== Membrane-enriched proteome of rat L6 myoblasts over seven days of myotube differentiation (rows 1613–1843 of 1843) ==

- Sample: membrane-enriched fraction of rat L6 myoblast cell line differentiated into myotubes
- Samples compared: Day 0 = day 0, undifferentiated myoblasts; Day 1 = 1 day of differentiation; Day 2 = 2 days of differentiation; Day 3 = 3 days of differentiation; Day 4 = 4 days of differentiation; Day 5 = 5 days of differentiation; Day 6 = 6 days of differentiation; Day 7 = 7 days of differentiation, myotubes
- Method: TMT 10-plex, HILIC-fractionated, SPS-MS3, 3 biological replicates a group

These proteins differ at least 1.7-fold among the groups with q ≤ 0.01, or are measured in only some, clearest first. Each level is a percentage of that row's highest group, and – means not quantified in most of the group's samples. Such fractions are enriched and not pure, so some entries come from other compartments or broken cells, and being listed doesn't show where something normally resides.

Gene	Accession	Protein	Day 0	Day 1	Day 2	Day 3	Day 4	Day 5	Day 6	Day 7
Met	A0A0G2JY19	Isoform of P97523, Receptor protein-tyrosine kinase	100	68	54	57	57	61	54	50
Rbm7	F1M8F0	Protein Rbm7	57	66	96	76	97	87	96	100
Zbed5	D3ZTR5	Protein Zbed5	71	56	67	65	94	94	100	89
Ccdc6	D4AEK9	Protein Ccdc6	55	73	92	100	94	86	88	86
B4galt7	A0A0G2K4C0	Protein B4galt7	85	100	79	80	65	66	61	57
Ttc28	D3ZXP1	Protein Ttc28	100	63	63	59	57	52	53	53
Btd	Q5FVF9	Biotinidase	92	100	48	82	67	89	64	76
Rpl18	A0A0H2UHS7	Isoform of P12001, 60S ribosomal protein L18	100	87	59	63	57	58	59	60
Fkrp	Q4KLJ4	Fukutin related protein	100	91	73	72	59	61	58	53
Cldnd1	G3V674	Claudin domain containing 1, isoform CRA_b	100	90	64	66	59	61	57	55
Rgs3	A0A0G2K1B5	Isoform of P49797, Regulator of G-protein-signaling 3	50	57	81	78	95	87	100	100
Cox6a1	P10818	Cytochrome c oxidase subunit 6A1, mitochondrial	87	66	100	60	54	69	53	51
Ahnak	A0A0G2JUA5	Protein Ahnak	100	59	50	71	57	50	47	55
Atrnl1	F1M3T8	Protein Atrnl1	100	89	60	64	64	70	66	58
Tmem104	D3ZU40	Protein Tmem104	100	78	60	60	55	55	50	51
Tmem39b	Q66H44	Transmembrane protein 39B	100	82	75	73	68	67	57	58
Sord	P27867	Sorbitol dehydrogenase	63	63	57	66	74	86	94	100
Slc25a16	F1MA22	Isoform of P16261, Graves disease carrier protein	82	79	100	59	56	68	55	51
Nasp	Q66HD3	Nuclear autoantigenic sperm protein	50	67	100	77	83	78	76	72
Dbt	B2GV15	Dihydrolipoamide branched chain transacylase E2	66	54	55	83	94	98	100	97
Acad10	F1LSP2	Protein Acad10	57	58	73	75	81	88	100	95
Iah1	Q711G3	Isoamyl acetate-hydrolyzing esterase 1 homolog	57	61	63	71	79	89	90	100
Plekho2	D3Z9K4	Protein Plekho2	46	65	82	93	91	93	92	100
Rsu1	D4A8F2	Protein Rsu1	55	62	55	80	84	87	93	100
Mrps26	Q9EPJ3	Small ribosomal subunit protein mS26	68	51	67	64	81	80	100	91
Eef1b2	A6IPG1	Elongation factor 1-beta	59	57	63	68	82	93	100	98
Ctnnbl1	Q4V8K2	Beta-catenin-like protein 1	55	65	100	87	88	90	95	82
Rpl35a	P04646	Large ribosomal subunit protein eL33	100	100	75	84	57	59	50	68
H4c2	P62804	Histone H4	100	66	55	51	51	52	47	53
Fahd1	Q6AYQ8	Oxaloacetate tautomerase FAHD1, mitochondrial	73	64	57	62	70	82	90	100
Gsto1	Q6AXR6	Isoform of Q9Z339, Glutathione S-transferase omega 1	45	47	79	67	79	77	100	96
Sdhb	P21913	Succinate dehydrogenase [ubiquinone] iron-sulfur subunit, mitochondrial	71	57	62	85	92	85	93	100
Rab27b	Q99P74	Ras-related protein Rab-27B	100	82	59	66	66	69	60	56
Evc	G3V706	Protein Evc	100	76	55	63	56	62	55	56
Epb41l1	A0A0G2K0F3	Isoform of Q9WTP0, Band 4.1-like protein 1	100	78	56	86	79	79	75	93
Tctn1	D4A3L5	Protein Tctn1	100	88	58	68	56	59	56	54
Htatsf1	D4A997	HIV TAT specific factor 1 (Predicted)	57	74	81	90	97	92	100	98
Ablim1	A0A0G2JW01	Isoform of F1LWK7, Protein Ablim1	32	64	58	81	79	68	78	100
Bcl2l11	O88498	Bcl-2-like protein 11	87	100	67	65	65	57	62	54
Mapk14	G3V617	Isoform of P70618, Mitogen-activated protein kinase	55	72	100	81	88	84	94	87
Mbtps2	D3ZDS6	Protein Mbtps2	100	88	81	65	60	65	55	58
LOC100912478	D3ZM03	Vacuolar ATPase assembly integral membrane protein Vma21	100	85	66	65	58	55	52	51
Nudt3	Q566C7	Diphosphoinositol polyphosphate phosphohydrolase 1	42	48	60	71	73	100	92	92
Clta	P08081	Clathrin light chain A	100	80	69	92	82	70	64	55
Ano5	F1LZ77	Anoctamin	53	86	81	98	100	88	82	67
Akt1s1	D3ZH75	AKT1 substrate 1 (Proline-rich) (Predicted), isoform CRA_d	56	70	73	92	92	92	99	100
Anp32e	Q5XIE0	Acidic leucine-rich nuclear phosphoprotein 32 family member E	56	75	94	83	96	91	94	100
Anxa2	Q07936	Annexin A2	100	70	82	77	64	53	48	51
Baz1a	F1M4U9	Protein Baz1a	81	100	72	66	59	68	64	56
Chtf18	D4AC99	Protein Chtf18	100	70	66	58	62	53	65	64
Tor1b	Q2M2S1	Protein Tor1b	48	67	100	64	73	78	79	86
Mill2	A0A0G2K7V7	MHC class I-like protein MILL2	100	75	50	66	67	70	65	67
Fkbp11	G3V7V5	Isoform of P61206, Peptidyl-prolyl cis-trans isomerase	100	93	66	65	60	67	58	57
Ppp1r10	O55000	Serine/threonine-protein phosphatase 1 regulatory subunit 10	100	96	62	76	68	66	56	60
Tmem263	B2RZ08	Protein Tmem263	100	75	63	58	54	53	59	46
Cdk2	Q63699	Cyclin-dependent kinase 2	57	70	100	81	93	80	87	87
Tpm2	P58775	Tropomyosin beta chain	64	80	81	99	100	85	70	52
Rpl10a	P62907	Large ribosomal subunit protein uL1	100	64	46	66	42	42	41	48
Rbbp5	D3ZC01	Protein Rbbp5	56	72	92	94	100	93	90	93
Hspe1	P26772	10 kDa heat shock protein, mitochondrial	82	74	48	70	83	92	100	86
Oxr1	A0A0G2K7Y2	Isoform of Q4V8B0, Oxidation resistance protein 1	56	72	73	85	100	90	98	94
Syvn1	F7FG68	Protein LOC100910831	85	100	76	76	65	65	60	55
Cstf3	F1M4W7	Protein Cstf3	100	78	65	66	66	58	62	58
Gba	B2RYC9	Glucosylceramidase	58	76	88	100	97	93	84	82
Mtrr	Q498R1	Methionine synthase reductase	47	69	94	90	100	86	91	95
LOC100912218	A0A096MJ54	Protein LOC100912218	100	86	71	70	53	66	57	57
Spp1	P08721	Osteopontin	100	72	51	51	58	61	44	46
Btf3	Q5U3Y8	Transcription factor BTF3	65	58	62	63	76	84	100	100
Mustn1	B0BMU8	Isoform of Q80XX4, Musculoskeletal embryonic nuclear protein 1	42	54	56	71	81	100	98	95
Iscu	B2RZ79	Iron-sulfur cluster scaffold homolog (E. coli)	54	68	63	77	97	96	100	98
Ptbp2	Q66H20	Polypyrimidine tract-binding protein 2	57	58	66	68	87	88	97	100
Tbrg4	Q5M9G9	FAST kinase domain-containing protein 4	55	59	72	75	84	84	100	85
Dnmt3a	Q1LZ53	DNA (cytosine-5)-methyltransferase 3A	74	93	100	84	79	70	66	58
Lss	A0A0G2JVC8	Isoform of P48450, Terpene cyclase/mutase family member	53	54	100	50	46	44	40	42
Pex11g	D4AEJ6	Peroxisomal biogenesis factor 11c (Predicted), isoform CRA_b	57	65	63	75	90	99	97	100
Eif2ak3	Q9Z1Z1	Eukaryotic translation initiation factor 2-alpha kinase 3	100	81	52	55	46	48	38	38
Pura	F1LPS8	Isoform of P86252, Transcriptional activator protein Pur-alpha	47	47	72	68	78	91	92	100
Smim19	F1LVG4	Protein Smim19	100	80	56	54	49	47	52	39
Tgfbi	D4A8G5	Protein Tgfbi	67	41	62	68	92	100	89	94
Tln2	D3ZA84	Protein Tln2	100	77	70	78	67	57	54	64
Pak3	Q62829	Serine/threonine-protein kinase PAK 3	99	100	73	74	72	67	60	56
Alyref	D3ZXH7	Protein Alyref	100	58	51	51	57	58	52	60
H2afx	D3ZXP3	Histone H2A	100	62	54	53	55	58	55	64
Dynlrb1	P62628	Dynein light chain roadblock-type 1	58	59	65	75	86	90	98	100
Tmem184b	A0A0G2K0C2	Protein Tmem184b	57	86	66	85	84	100	96	95
Ubqln1	Q9JJP9	Ubiquilin-1	69	74	100	68	61	55	52	48
Armcx3	A0A0G2KAU2	Isoform of Q5XID7, Armadillo repeat-containing X-linked protein 3	100	76	60	62	58	55	59	57
RGD1563348	A0A0G2K8K5	Protein RGD1563348	100	64	57	55	49	50	47	37
Zbtb11	D3ZDP9	Protein Zbtb11	100	91	68	67	64	64	58	61
Tjap1	A0A0G2K0W5	Protein Tjap1	55	67	78	86	89	100	96	88
Wdr55	Q6QI75	Isoform of Q66HG8, LRRG00133	56	68	96	87	100	97	96	100
Pgm2l1	D3Z955	Protein Pgm2l1	100	91	72	62	61	53	57	53
Mrpl12	D3ZXF9	Protein Mrpl12	100	65	47	76	51	46	48	44
Rps15	P62845	Small ribosomal subunit protein uS19	100	71	66	61	61	64	57	61
A0A0G2JZN4	A0A0G2JZN4	Uncharacterized protein	100	69	52	60	59	63	55	58
Pdk3	B5DFI9	Pdk3 protein	57	66	62	77	88	86	100	95
Utp23	B1WBU0	Protein Utp23	100	87	84	59	55	60	56	56
Atad2	D3ZJD2	Protein Atad2	100	75	65	64	60	63	58	53
2310067B10Rik	F1LUG5	Protein 2310067B10Rik	100	80	58	72	67	73	73	79
D3ZEP6	D3ZEP6	Uncharacterized protein	100	63	59	76	61	49	45	51
Taz	Q4KLG6	Protein Taz	100	75	61	80	56	59	52	49
Ssr1	Q4V7D1	Isoform of Q7TPJ0, Signal sequence receptor, alpha	100	74	66	54	60	62	58	52
Plpp7	Q5FVJ3	Inactive phospholipid phosphatase 7	77	100	56	66	61	81	61	57
Rpl22l1	B2RZD5	Protein LOC688712	61	55	100	69	80	72	74	67
Cyp39a1	D4AE09	Cytochrome P450, family 39, subfamily a, polypeptide 1 (Predicted), isoform CRA_a	100	82	67	62	68	62	60	58
Rnf217	D4ABK2	Protein Rnf217	53	94	75	100	85	97	82	77
Galc	G3V6H1	Protein Galc	45	44	67	97	96	100	85	97
RGD1310712	D4AC97	Protein RGD1310712	51	62	86	78	100	89	97	93
Pfkl	P30835	ATP-dependent 6-phosphofructokinase, liver type	64	53	100	75	86	81	82	84
Suv39h2	D3ZIH5	Protein Suv39h2	100	97	76	67	66	66	54	61
Ncl	Q5U328	Isoform of P13383, Nucleolin	100	74	56	66	64	62	58	64
Mad2l1	D4ACM2	MAD2 (Mitotic arrest deficient, homolog)-like 1 (Yeast) (Predicted), isoform CRA_a	54	62	100	74	83	67	81	75
Stx16	A0A0G2K528	Protein Stx16	57	68	78	82	87	100	93	89
Tatdn1	M0R6T1	Protein Tatdn1	56	65	70	72	86	86	100	91
Lancl1	Q9QX69	Glutathione S-transferase LANCL1	54	53	63	67	81	83	97	100
Srsf3	Q0ZFS8	Protein LOC100910660	100	62	47	64	62	53	47	52
Commd8	B0K015	COMM domain containing 8	54	73	92	89	100	91	83	72
Angel1	A0A0G2K3W9	Isoform of B2RYM0, Protein angel homolog 1	54	61	62	77	79	92	89	100
RGD1562310	D3ZTN6	Protein RGD1562310	100	82	57	72	61	61	56	54
Mtif2	F7FDM3	Protein Mtif2	76	89	56	95	94	91	97	100
Lsm2	Q6MG66	LSM2 homolog, U6 small nuclear RNA associated	64	57	84	75	81	100	92	98
Tmem129	B1WBR6	Protein LOC688176	100	78	64	64	51	59	58	52
Pkd1	F1MAD3	Protein Pkd1	100	95	60	69	68	62	55	54
Ctif	A0A0G2JZZ3	Protein Ctif	100	96	69	65	63	58	67	58
Hdac5	F1LM64	Protein Hdac5	56	77	94	87	87	87	99	100
Cirbp	P60825	Cold-inducible RNA-binding protein	58	55	84	78	90	100	94	100
Slc22a15	D4A271	Protein Slc22a15	78	100	60	71	64	66	57	55
Grpel1	A0A0G2JZA2	Isoform of P97576, GrpE protein homolog	64	57	58	69	79	84	100	91
Gcdh	D3ZT90	Glutaryl-Coenzyme A dehydrogenase (Predicted)	40	45	45	64	75	73	100	92
Ranbp3	M0RD63	Protein Ranbp3	51	69	100	76	88	83	98	92
Ppp1r12b	D3ZIC4	Protein phosphatase 1 regulatory subunit	44	54	65	75	83	95	100	97
Ndufa2	D3ZS58	NADH dehydrogenase [ubiquinone] 1 alpha subcomplex subunit 2	81	86	56	100	75	64	61	95
Atp5pf	P21571	ATP synthase peripheral stalk subunit F6, mitochondrial	56	60	60	80	86	95	92	100
Zfp771	F1M1R7	Protein Zfp771	95	100	69	74	73	59	53	64
RGD735065	A0A0G2JVJ4	Isoform of Q6P6G2, Protein RGD735065	93	100	67	74	72	77	64	57
Fam171b	D3ZTG3	Protein Fam171b	100	71	52	67	68	71	62	69
Atp6v1f	P50408	V-type proton ATPase subunit F	100	83	57	81	69	75	68	71
Sema6c	Q9WTL3	Semaphorin-6C	53	79	77	96	89	98	100	97
Lin7c	Q792I0	Protein lin-7 homolog C	70	51	57	73	81	83	71	100
Alkbh1	D3Z8W2	Protein Alkbh1	100	93	69	65	59	60	63	51
Srd5a3	Q5RJM1	Polyprenal reductase	100	80	61	57	59	63	55	51
Gfer	Q63042	FAD-linked sulfhydryl oxidase ALR	52	70	60	91	79	100	81	80
Sp100	F7FPF5	Protein Sp100	100	82	59	58	56	60	57	59
Mcfd2	Q6GQY2	Isoform of Q8K5B3, Multiple coagulation factor deficiency 2	71	75	77	88	76	100	63	44
Abhd1	Q5RK23	Protein ABHD1	100	43	36	42	40	42	40	45
Bles03	Q566Q8	UPF0696 protein C11orf68 homolog	54	78	99	83	100	87	91	98
Agpat2	D4AC45	1-acyl-sn-glycerol-3-phosphate acyltransferase	100	90	55	72	65	80	63	71
Sdf4	A0A0G2JSR9	Isoform of Q91ZS3, 45 kDa calcium-binding protein	100	76	68	57	58	65	56	48
Caprin1	A0A0G2K8H0	Isoform of Q5M9G3, Caprin-1	100	71	62	72	66	65	56	62
Duoxa1	D3ZEH0	Protein Duoxa1	100	80	67	60	55	62	53	51
Eif4b	Q5RKG9	Eukaryotic translation initiation factor 4B	70	57	55	74	80	86	92	100
Dcun1d5	Q5PPL2	DCN1-like protein 5	57	68	100	85	99	86	95	88
Arl13b	M0RDU9	Protein Arl13b	100	78	56	64	60	67	59	63
Utp14a	D3ZZY2	Protein Utp14a	53	76	88	84	95	90	98	100
H2afv	D4AEC0	Histone H2A	100	75	53	69	65	72	62	78
Tmem64	D3ZV19	Protein Tmem64	100	88	66	61	51	69	68	68
Pcdhga1	D4ACT6	Protein Pcdhga1	100	82	67	71	64	68	58	57
Hnrnpab	Q9QX80	Isoform of Q9QX81, CArG-binding factor A	100	70	60	68	60	68	57	57
Rcn3	A0A0G2K022	Protein Rcn3	70	100	77	82	71	69	68	50
Csf1	A0A0G2K4Q6	Isoform of Q8JZQ0, Macrophage colony-stimulating factor 1	100	78	48	56	43	47	38	38
Twf2	B0BMY7	Protein Twf2	63	59	54	53	61	74	84	100
Nenf	Q6IUR5	Neudesin	58	63	54	71	85	87	100	98
Naa38	G3V785	Protein Naa38	57	68	89	80	100	87	100	93
Arpc4	B2RZ72	Actin related protein 2/3 complex, subunit 4 (Predicted), isoform CRA_a	52	74	80	86	95	86	100	88
Lpar6	Q4G072	Lysophosphatidic acid receptor 6	100	94	68	85	71	68	56	57
Pdhx	A0A0G2JZH8	Isoform of Q7TQ85, Protein Pdhx	57	68	73	88	94	100	100	99
Atp5b	G3V6D3	Isoform of P10719, ATP synthase subunit beta	73	56	80	86	97	95	89	100
Ppil3	Q812D3	Peptidyl-prolyl cis-trans isomerase-like 3	55	77	90	86	95	92	100	94
Srsf7	D4A720	Protein Srsf7	100	59	53	63	60	57	53	61
Ssrp1	Q04931	FACT complex subunit SSRP1	57	72	100	79	84	78	83	80
Atpaf1	D3ZY50	ATP synthase mitochondrial F1 complex assembly factor 1 (Predicted), isoform CRA_a	56	74	81	76	93	86	100	92
Cebpz	D3ZNU1	Protein Cebpz	100	74	76	65	59	56	54	56
Pdap1	Q62785	28 kDa heat- and acid-stable phosphoprotein	63	60	58	71	89	99	100	94
Fgfrl1	Q7TQM3	Fibroblast growth factor receptor-like 1	100	83	56	80	67	96	72	76
Set	A0A0G2JSU3	Isoform of Q63945, Protein SET	85	63	79	56	85	94	94	100
Nbn	G3V766	Isoform of Q9JIL9, Nibrin	49	66	100	85	84	79	87	88
Gabbr1	Q9Z0U4	Gamma-aminobutyric acid type B receptor subunit 1	56	76	79	100	88	91	86	86
Ech1	Q62651	Delta(3,5)-Delta(2,4)-dienoyl-CoA isomerase, mitochondrial	42	43	50	60	86	83	100	97
Zfp687	D3ZT56	Protein Zfp687	54	79	95	78	95	85	100	95
Sarnp	Q498U4	SAP domain-containing ribonucleoprotein	95	97	53	87	74	86	72	100
Atp1a2	P06686	Sodium/potassium-transporting ATPase subunit alpha-2	43	94	56	72	77	95	100	95
Upk1a	D3ZDW5	Isoform of P80430, Cytochrome c oxidase, subunit VIb (Predicted)	48	75	75	98	100	97	91	81
Bag2	F1LQH9	Protein Bag2	80	82	57	84	79	70	74	100
Cyb5d2	Q6AY62	Neuferricin	54	62	62	74	86	95	100	100
Eml4	A0A0G2K2Z0	Protein Eml4	100	77	64	64	62	60	56	50
Atp5g3	Q499S2	Isoform of Q71S46, ATP synthase F(0) complex subunit C3, mitochondrial	54	60	63	76	76	94	97	100
Arpp19	Q712U5	cAMP-regulated phosphoprotein 19	59	67	50	64	72	80	100	82
Ndufs4	Q5XIF3	NADH dehydrogenase [ubiquinone] iron-sulfur protein 4, mitochondrial	75	65	57	80	80	71	65	100
Mypn	A0A0G2K046	Protein Mypn	56	64	75	76	86	82	100	95
Wasl	F1LSG0	Isoform of O08816, Neural Wiskott-Aldrich syndrome protein	100	69	63	74	63	66	50	64
Tamalin	Q8R4T5	General receptor for phosphoinositides 1-associated scaffold protein	43	56	70	71	80	84	97	100
Rabl3	D4A1C1	Protein Rabl3	100	73	52	81	69	58	58	71
Hist2h2ab	D3ZWE0	Histone H2A	100	91	84	75	57	50	48	55
A3galt2	A0A4Z3	Alpha-1,3-galactosyltransferase 2	100	83	56	77	56	84	60	55
Banf1	Q9R1T1	Barrier-to-autointegration factor	83	100	54	92	94	86	82	94
Mettl2b	D3ZQ63	Protein Mettl2b	45	46	44	61	67	73	94	100
Snx19	D3ZXB9	Protein Snx19	100	79	54	62	53	55	49	46
Ireb2	A0A0G2JXC9	Isoform of Q62751, Iron-responsive element-binding protein 2	53	65	75	84	98	89	100	94
Tprg1l	A8WCF8	Tumor protein p63-regulated gene 1-like protein	100	78	63	70	64	59	57	64
Srsf1	D4A9L2	Protein Srsf1	100	57	54	72	66	58	46	56
Helz	D4ADZ6	Protein Helz	61	73	100	69	73	52	53	61
Ovca2	D4A970	Isoform of B2RYK2, Protein Ovca2	56	71	91	79	83	86	100	90
H1-4	P15865	Histone H1.4	53	58	57	63	50	100	69	82
Mrpl42	B5DEP4	Isoform of P0C2B9, 28S ribosomal protein L42, mitochondrial	100	84	52	85	83	83	73	90
Kbtbd2	D3ZVS6	Kelch repeat and BTB (POZ) domain containing 2 (Predicted), isoform CRA_a	56	65	70	97	93	87	100	99
Znfx1	Q7TP99	NFX1-type zinc finger-containing protein 1	100	68	64	63	59	54	61	58
Dgke	A0A096UWG9	Diacylglycerol kinase	100	75	62	62	67	57	62	52
Sos2	F1MAI3	Protein Sos2	58	62	67	77	86	79	95	100
Aga	P30919	N(4)-(Beta-N-acetylglucosaminyl)-L-asparaginase	54	57	69	100	86	89	79	75
Slc2a8	Q9JJZ1	Solute carrier family 2, facilitated glucose transporter member 8	100	94	76	82	69	74	77	56
Gemin4	F1LWL5	Protein Gemin4	100	72	64	68	64	58	63	59
Srsf2	Q6PDU1	Serine/arginine-rich splicing factor 2	100	61	52	62	68	69	64	69
Clk1	D4ADG3	CDC-like kinase 1, isoform CRA_b	49	67	99	88	100	78	85	93
Kif11	F1MAB8	Kinesin-like protein	100	71	54	49	57	59	57	58
Vegfa	G8JLS5	Isoform of P16612, Vascular endothelial growth factor A	58	53	55	65	100	96	91	100
Tmem159	A0A0G2JSZ8	Isoform of Q6UK00, Promethin	100	79	62	63	59	72	64	56
Mri1	Q5HZE4	Methylthioribose-1-phosphate isomerase	50	66	75	74	83	84	100	97
Jpt1	Q6AXU6	Jupiter microtubule associated homolog 1	55	96	57	60	82	95	100	85
Gnb1l	D4A2F0	Protein Gnb1l	56	81	73	81	81	89	100	88
Hace1	D3ZBM7	E3 ubiquitin-protein ligase HACE1	100	80	55	74	72	70	71	69
Orai2	B2ZDP9	Calcium release-activated calcium modulator 2 protein	94	93	58	95	100	95	93	91
Dmwd	F1M3D2	Protein Dmwd	54	72	69	73	72	83	86	100
Ptms	B3DM95	Isoform of P04550, Parathymosin	100	77	55	53	77	84	86	86
Bcl2l12	D3Z9I2	BCL2-like 12 (Proline rich) (Predicted)	100	88	55	76	76	59	76	62
Dcps	Q3B8P4	Isoform of Q8K4F7, Decapping enzyme, scavenger	56	60	66	72	81	92	96	100
H1-5	D3ZBN0	Histone H1.5	88	77	54	63	62	100	72	80
Mlst8	G3V7F1	Isoform of Q9Z2K5, G protein beta subunit-like, isoform CRA_a	55	70	96	85	94	83	100	100
Mtg1	E9PTB3	Mitochondrial GTPase 1	56	70	73	64	81	74	100	89
Taf15	B2RYG5	Protein Taf15	53	53	79	100	78	82	83	78
Rbm34	Q5M9F1	RNA-binding protein 34	100	84	55	73	59	75	64	65
Agps	F1M9Q8	Isoform of Q9EQR2, Alkyldihydroxyacetonephosphate synthase, peroxisomal	100	87	70	76	65	60	59	58